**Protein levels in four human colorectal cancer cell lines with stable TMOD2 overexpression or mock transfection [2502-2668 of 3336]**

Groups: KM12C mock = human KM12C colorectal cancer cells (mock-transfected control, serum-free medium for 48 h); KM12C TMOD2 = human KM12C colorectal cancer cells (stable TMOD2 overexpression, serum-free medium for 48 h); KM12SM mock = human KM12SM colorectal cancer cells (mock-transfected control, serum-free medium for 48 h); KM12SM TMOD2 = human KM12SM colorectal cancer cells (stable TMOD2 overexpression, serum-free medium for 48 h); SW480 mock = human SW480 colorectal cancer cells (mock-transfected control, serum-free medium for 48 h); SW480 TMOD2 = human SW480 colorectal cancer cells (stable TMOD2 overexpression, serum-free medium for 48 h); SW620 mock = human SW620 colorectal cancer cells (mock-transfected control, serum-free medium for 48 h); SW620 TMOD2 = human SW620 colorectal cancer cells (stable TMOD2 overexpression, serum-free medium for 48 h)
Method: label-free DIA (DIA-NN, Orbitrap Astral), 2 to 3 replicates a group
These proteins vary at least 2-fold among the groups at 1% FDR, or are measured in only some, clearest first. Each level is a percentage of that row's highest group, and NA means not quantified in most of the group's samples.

Symbol,Accession,Description,KM12C mock,KM12C TMOD2,KM12SM mock,KM12SM TMOD2,SW480 mock,SW480 TMOD2,SW620 mock,SW620 TMOD2
KIAA0319L,Q8IZA0,Dyslexia-associated protein KIAA0319-like protein,100,84,71,79,47,36,43,44
CGNL1,Q0VF96,Cingulin-like protein 1,59,100,81,33,NA,52,80,72
PPP1R3D,O95685,Protein phosphatase 1 regulatory subunit 3D,100,78,85,67,69,52,47,19
CUL7,Q14999,Cullin-7,35,27,18,33,100,38,41,45
SMURF1,Q9HCE7,E3 ubiquitin-protein ligase SMURF1,24,21,35,30,77,100,50,27
MTHFR,P42898,Methylenetetrahydrofolate reductase (NADPH),76,100,72,77,31,31,39,30
PWP2,Q15269,Periodic tryptophan protein 2 homolog,45,55,82,50,93,97,92,100
YJU2,Q9BW85,Splicing factor YJU2,60,53,52,41,82,67,100,78
SLC4A1AP,Q9BWU0,Kanadaptin,48,54,50,51,82,100,53,51
MAP2K3,P46734,Dual specificity mitogen-activated protein kinase kinase 3,100,80,88,77,63,55,49,63
AP1S1,P61966,AP-1 complex subunit sigma-1A,90,87,100,84,42,38,40,39
ZNF525,Q8N782,Zinc finger protein 525,56,71,58,100,59,47,34,48
NLRX1,Q86UT6,NLR family member X1,66,45,37,89,46,43,100,97
CIT,O14578,Citron Rho-interacting kinase,54,50,100,71,65,80,57,68
CBS,P35520,Cystathionine beta-synthase,NA,NA,NA,NA,68,100,33,58
SNX11,Q9Y5W9,Sorting nexin-11,58,56,NA,54,100,100,21,74
RAB39A,Q14964,Ras-related protein Rab-39A,NA,NA,NA,NA,55,100,NA,31
NRP2,O60462,Neuropilin-2,61,33,49,63,79,59,86,100
TMLHE,Q9NVH6,"Trimethyllysine dioxygenase, mitochondrial",42,44,38,81,64,67,79,100
SEC14L1,Q92503,SEC14-like protein 1,27,21,NA,NA,100,87,40,29
PON2,Q15165,Serum paraoxonase/arylesterase 2,82,79,100,84,100,95,74,44
XYLB,O75191,Xylulose kinase,100,77,62,94,54,59,48,37
JPH1,Q9HDC5,Junctophilin-1,67,42,60,100,22,25,61,47
USP1,O94782,Ubiquitin carboxyl-terminal hydrolase 1,49,67,69,39,93,100,65,89
TM9SF1,O15321,Transmembrane 9 superfamily member 1,95,100,84,83,44,53,57,43
HAUS4,Q9H6D7,HAUS augmin-like complex subunit 4,44,54,100,64,82,99,59,99
ZCCHC7,Q8N3Z6,Zinc finger CCHC domain-containing protein 7,28,72,100,96,60,89,46,42
COG7,P83436,Conserved oligomeric Golgi complex subunit 7,100,94,84,99,51,48,54,53
TTC4,O95801,Tetratricopeptide repeat protein 4,100,76,85,40,99,77,81,87
COBL,O75128,Protein cordon-bleu,46,58,47,40,77,81,91,100
WDR11,Q9BZH6,WD repeat-containing protein 11,74,70,100,88,49,55,63,57
TTC14,Q96N46,Tetratricopeptide repeat protein 14,22,31,NA,NA,100,85,37,55
FNBP1,Q96RU3,Formin-binding protein 1,44,41,48,52,100,98,56,53
ATPAF1,Q5TC12,ATP synthase mitochondrial F1 complex assembly factor 1,100,95,87,93,47,59,72,95
FIBP,O43427,Acidic fibroblast growth factor intracellular-binding protein,58,48,48,55,48,55,93,100
BOD1L1,Q8NFC6,Biorientation of chromosomes in cell division protein 1-like 1,57,42,43,38,79,88,100,78
MRPL55,Q7Z7F7,Large ribosomal subunit protein mL55,100,100,80,79,53,50,78,79
GET4,Q7L5D6,Golgi to ER traffic protein 4 homolog,46,54,52,45,89,100,80,63
UBE2S,Q16763,Ubiquitin-conjugating enzyme E2 S,NA,28,NA,NA,62,100,50,34
OBI1,Q5W0B1,ORC ubiquitin ligase 1,27,28,27,37,40,55,100,90
GNG12,Q9UBI6,Guanine nucleotide-binding protein G(I)/G(S)/G(O) subunit gamma-12,58,100,78,62,48,37,35,32
SHPRH,Q149N8,E3 ubiquitin-protein ligase SHPRH,20,35,37,53,52,60,92,100
CRACD,Q6ZU35,Capping protein-inhibiting regulator of actin dynamics,47,67,79,100,54,42,40,65
FANCB,Q8NB91,Fanconi anemia group B protein,36,30,31,47,100,100,90,91
LAMA5,O15230,Laminin subunit alpha-5,46,62,100,65,44,32,48,40
LRRC8A,Q8IWT6,Volume-regulated anion channel subunit LRRC8A,47,53,87,59,71,54,87,100
C9orf72,Q96LT7,Guanine nucleotide exchange factor C9orf72,45,59,88,100,67,NA,21,38
TSR3,Q9UJK0,18S rRNA aminocarboxypropyltransferase,90,95,48,36,95,91,80,100
THEM4,Q5T1C6,Acyl-coenzyme A thioesterase THEM4,91,45,61,48,37,48,74,100
DOCK11,Q5JSL3,Dedicator of cytokinesis protein 11,46,42,25,49,91,100,50,42
RBM19,Q9Y4C8,Probable RNA-binding protein 19,92,98,100,48,50,60,75,83
ATAD2,Q6PL18,ATPase family AAA domain-containing protein 2,44,40,37,43,67,100,69,94
LRP6,O75581,Low-density lipoprotein receptor-related protein 6,77,87,100,72,51,41,85,83
MAPRE3,Q9UPY8,Microtubule-associated protein RP/EB family member 3,50,26,91,26,70,100,55,42
CHRAC1,Q9NRG0,Chromatin accessibility complex protein 1,36,57,88,100,53,44,76,59
PRR15,Q8IV56,Proline-rich protein 15,54,65,64,100,NA,24,54,31
ZMYM2,Q9UBW7,Zinc finger MYM-type protein 2,49,44,62,80,91,100,94,70
RGS14,O43566,Regulator of G-protein signaling 14,20,NA,40,71,60,78,100,77
PHPT1,Q9NRX4,14 kDa phosphohistidine phosphatase,22,95,74,NA,90,100,63,42
IFIH1,Q9BYX4,Interferon-induced helicase C domain-containing protein 1,43,100,30,45,57,61,26,32
TPRN,Q4KMQ1,Taperin,91,69,46,39,100,80,34,38
NAGLU,P54802,Alpha-N-acetylglucosaminidase,82,87,100,78,74,84,46,37
PROX1,Q92786,Prospero homeobox protein 1,NA,NA,NA,NA,32,24,72,100
LIAS,O43766,"Lipoyl synthase, mitochondrial",89,100,88,36,18,30,77,53
CWF19L2,Q2TBE0,CWF19-like protein 2,37,49,34,41,99,100,69,86
PTRHD1,Q6GMV3,Putative peptidyl-tRNA hydrolase PTRHD1,46,78,58,38,100,90,96,74
AMPD2,Q01433,AMP deaminase 2,79,74,100,80,49,62,81,75
TARBP1,Q13395,tRNA (guanosine(18)-2'-O)-methyltransferase TARBP1,43,53,41,63,55,47,100,96
UCKL1,Q9NWZ5,Uridine-cytidine kinase-like 1,82,83,43,43,75,100,70,70
ASPM,Q8IZT6,Abnormal spindle-like microcephaly-associated protein,39,64,45,72,100,100,77,91
DNAJC21,Q5F1R6,DnaJ homolog subfamily C member 21,76,56,59,77,37,24,100,67
TRUB1,Q8WWH5,Pseudouridylate synthase TRUB1,82,76,78,100,48,64,83,81
CTCF,P49711,Transcriptional repressor CTCF,47,48,55,49,55,63,100,86
ZNF346,Q9UL40,Zinc finger protein 346,28,48,41,26,62,67,100,72
RANBP9,Q96S59,Ran-binding protein 9,35,48,56,39,61,82,86,100
SMCR8,Q8TEV9,Guanine nucleotide exchange protein SMCR8,74,74,100,86,57,26,29,36
SEPHS1,P49903,"Selenide, water dikinase 1",48,64,70,67,73,74,94,100
PFKFB3,Q16875,"6-phosphofructo-2-kinase/fructose-2,6-bisphosphatase 3",84,82,79,100,45,43,83,52
EIF1B/EIF1,O60739,Eukaryotic translation initiation factor 1b,66,84,46,52,100,100,77,81
GPRC5C,Q9NQ84,G-protein coupled receptor family C group 5 member C,34,NA,NA,NA,91,100,64,72
PLEKHG3,A1L390,Pleckstrin homology domain-containing family G member 3,31,26,35,29,42,29,91,100
ATG9A,Q7Z3C6,Autophagy-related protein 9A,76,76,93,54,87,100,40,46
SPG21,Q9NZD8,Maspardin,46,46,41,50,47,54,100,93
GOLGA1,Q92805,Golgin subfamily A member 1,98,100,88,69,49,55,42,40
DNAJC15,Q9Y5T4,DnaJ homolog subfamily C member 15,61,35,39,48,85,100,72,78
FBXO22,Q8NEZ5,F-box only protein 22,86,100,77,91,33,57,58,81
CCDC88A,Q3V6T2,Girdin,54,57,100,60,37,34,47,50
TRIB1,Q96RU8,Tribbles homolog 1,NA,NA,21,NA,100,86,NA,NA
TEFM,Q96QE5,"Transcription elongation factor, mitochondrial",52,55,80,100,56,35,40,30
BROX,Q5VW32,BRO1 domain-containing protein BROX,91,80,100,91,77,65,47,60
WASF2,Q9Y6W5,Actin-binding protein WASF2,100,90,89,75,46,60,59,67
BCOR,Q6W2J9,BCL-6 corepressor,58,32,25,24,100,96,46,72
HSD17B11,Q8NBQ5,Estradiol 17-beta-dehydrogenase 11,68,100,88,37,45,67,83,84
CDK2,P24941,Cyclin-dependent kinase 2,50,54,91,62,86,81,79,100
VEZF1,Q14119,Vascular endothelial zinc finger 1,71,43,71,61,92,100,86,96
POM121C,A8CG34,Nuclear envelope pore membrane protein POM 121C,38,49,57,42,100,83,66,73
MFF,Q9GZY8,Mitochondrial fission factor,77,100,59,62,45,44,64,71
SLC44A3,Q8N4M1,Choline transporter-like protein 3,66,73,100,77,NA,NA,29,NA
ARRB1,P49407,Beta-arrestin-1,36,36,64,100,99,84,99,77
COIL,P38432,Coilin,84,100,96,39,95,79,72,96
GOLGA7B,Q2TAP0,Golgin subfamily A member 7B,NA,NA,NA,NA,70,100,NA,23
GTF2H4,Q92759,General transcription factor IIH subunit 4,26,34,45,32,74,53,100,65
ASDURF,L0R819,ASNSD1 upstream open reading frame protein,47,52,57,78,85,73,85,100
LNPK,Q9C0E8,Endoplasmic reticulum junction formation protein lunapark,94,100,70,74,48,49,65,77
JAK1,P23458,Tyrosine-protein kinase JAK1,78,72,100,88,71,85,58,48
DNAJC17,Q9NVM6,DnaJ homolog subfamily C member 17,100,75,66,72,47,69,76,47
MLXIP,Q9HAP2,MLX-interacting protein,76,53,100,96,NA,37,36,28
ECE1,P42892,Endothelin-converting enzyme 1,44,47,71,53,100,88,45,43
GPAT3,Q53EU6,Glycerol-3-phosphate acyltransferase 3,99,100,53,27,37,38,43,27
ORAI1,Q96D31,Calcium release-activated calcium channel protein 1,56,75,50,100,29,30,NA,NA
CHAF1B,Q13112,Chromatin assembly factor 1 subunit B,50,66,75,60,91,100,41,72
ZNF609,O15014,Zinc finger protein 609,37,30,41,40,52,68,100,86
RAB27B,O00194,Ras-related protein Rab-27B,72,57,77,100,31,NA,NA,NA
ZNHIT2,Q9UHR6,Zinc finger HIT domain-containing protein 2,39,44,33,43,72,66,100,61
AP5Z1,O43299,AP-5 complex subunit zeta-1,35,28,45,50,100,93,50,44
CCDC186,Q7Z3E2,Coiled-coil domain-containing protein 186,78,65,87,93,57,100,54,35
ZKSCAN1,P17029,Zinc finger protein with KRAB and SCAN domains 1,100,70,75,60,38,39,26,37
LDAH,Q9H6V9,Lipid droplet-associated hydrolase,81,81,42,79,89,96,82,100
SRXN1,Q9BYN0,Sulfiredoxin-1,72,99,52,34,96,100,65,85
ZHX1,Q9UKY1,Zinc fingers and homeoboxes protein 1,46,52,77,100,44,29,46,53
EXOSC4,Q9NPD3,Exosome complex component RRP41,62,71,73,50,100,97,63,75
AUP1,Q9Y679,Lipid droplet-regulating VLDL assembly factor AUP1,52,90,47,44,85,100,81,67
DCBLD1,Q8N8Z6,"Discoidin, CUB and LCCL domain-containing protein 1",52,39,44,100,31,54,46,24
LAMTOR1,Q6IAA8,Ragulator complex protein LAMTOR1,75,79,42,57,86,75,100,78
ABCC4,O15439,ATP-binding cassette sub-family C member 4,92,89,48,62,73,69,100,68
MGA,Q8IWI9,MAX gene-associated protein,38,43,36,60,84,100,68,68
BRCA1,P38398,Breast cancer type 1 susceptibility protein,32,49,71,86,100,79,52,56
SH3D19,Q5HYK7,SH3 domain-containing protein 19,40,36,45,36,48,53,100,88
RIOX1,Q9H6W3,Ribosomal oxygenase 1,31,57,39,74,100,94,60,70
SUN1,O94901,SUN domain-containing protein 1,57,63,96,80,85,100,67,48
COX16,Q9P0S2,"Cytochrome c oxidase assembly protein COX16 homolog, mitochondrial",55,42,40,36,73,94,100,95
GPRIN1,Q7Z2K8,G protein-regulated inducer of neurite outgrowth 1,NA,NA,26,NA,68,100,74,64
PAN3,Q58A45,PAN2-PAN3 deadenylation complex subunit PAN3,77,70,79,100,67,49,38,39
TMEM163,Q8TC26,Transmembrane protein 163,NA,NA,NA,NA,51,44,65,100
CES2,O00748,Cocaine esterase,32,30,53,46,22,32,84,100
KIF15,Q9NS87,Kinesin-like protein KIF15,49,51,56,59,99,100,47,79
WWP1,Q9H0M0,NEDD4-like E3 ubiquitin-protein ligase WWP1,26,22,57,42,23,30,100,94
PIK3R2,O00459,Phosphatidylinositol 3-kinase regulatory subunit beta,33,41,54,72,65,54,76,100
RRP36,Q96EU6,Ribosomal RNA processing protein 36 homolog,54,72,42,32,86,93,68,100
COX6B1,P14854,Cytochrome c oxidase subunit 6B1,100,96,63,93,68,34,42,63
SPIN1,Q9Y657,Spindlin-1,55,41,60,57,94,98,100,100
DNAJA4,Q8WW22,DnaJ homolog subfamily A member 4,86,100,44,47,54,68,28,37
DERL1,Q9BUN8,Derlin-1,64,66,100,75,55,52,47,56
CMTR2,Q8IYT2,Cap-specific mRNA (nucleoside-2'-O-)-methyltransferase 2,23,35,35,36,40,24,76,100
TASOR2,Q5VWN6,Protein TASOR 2,61,64,100,74,44,49,30,33
RNASET2,O00584,Ribonuclease T2,45,65,74,100,22,34,34,34
APOO,Q9BUR5,MICOS complex subunit MIC26,100,84,86,75,52,48,90,74
MRPL53,Q96EL3,Large ribosomal subunit protein mL53,65,84,42,48,68,51,100,82
MOCS3,O95396,Adenylyltransferase and sulfurtransferase MOCS3,100,88,50,75,68,48,68,42
TNFRSF10D,Q9UBN6,Tumor necrosis factor receptor superfamily member 10D,54,33,32,26,94,100,64,43
COG3,Q96JB2,Conserved oligomeric Golgi complex subunit 3,100,93,99,97,62,65,80,43
ATP2C2,O75185,Calcium-transporting ATPase type 2C member 2,NA,NA,91,100,21,NA,NA,NA
FRMD8,Q9BZ67,FERM domain-containing protein 8,100,98,56,91,65,65,44,41
AIG1,Q9NVV5,Androgen-induced gene 1 protein,51,42,69,35,59,24,100,64
ACBD6,Q9BR61,Acyl-CoA-binding domain-containing protein 6,66,58,57,41,100,81,88,84
GDAP1,Q8TB36,Ganglioside-induced differentiation-associated protein 1,50,40,66,100,46,71,64,67
PTP4A1,Q93096,Protein tyrosine phosphatase type IVA 1,92,100,73,89,47,37,73,80
CSTF2T,Q9H0L4,Cleavage stimulation factor subunit 2 tau variant,49,71,57,36,45,55,100,71
DCTN2,Q13561,Dynactin subunit 2,52,100,48,50,83,95,73,58
SCAF8,Q9UPN6,SR-related and CTD-associated factor 8,62,70,67,100,78,39,90,90
PIH1D1,Q9NWS0,PIH1 domain-containing protein 1,38,87,55,67,100,84,91,85
CLP1,Q92989,Polyribonucleotide 5'-hydroxyl-kinase Clp1,52,53,46,67,100,90,73,77
PPIP5K1,Q6PFW1,Inositol hexakisphosphate and diphosphoinositol-pentakisphosphate kinase 1,90,74,81,100,45,53,42,40
FAM83F,Q8NEG4,Protein FAM83F,33,25,34,40,100,58,39,41
SCLY,Q96I15,Selenocysteine lyase,73,100,72,79,46,44,61,54
LZTS2,Q9BRK4,Leucine zipper putative tumor suppressor 2,49,27,35,55,88,100,53,43
ARID1B,Q8NFD5,AT-rich interactive domain-containing protein 1B,71,53,68,92,54,48,100,76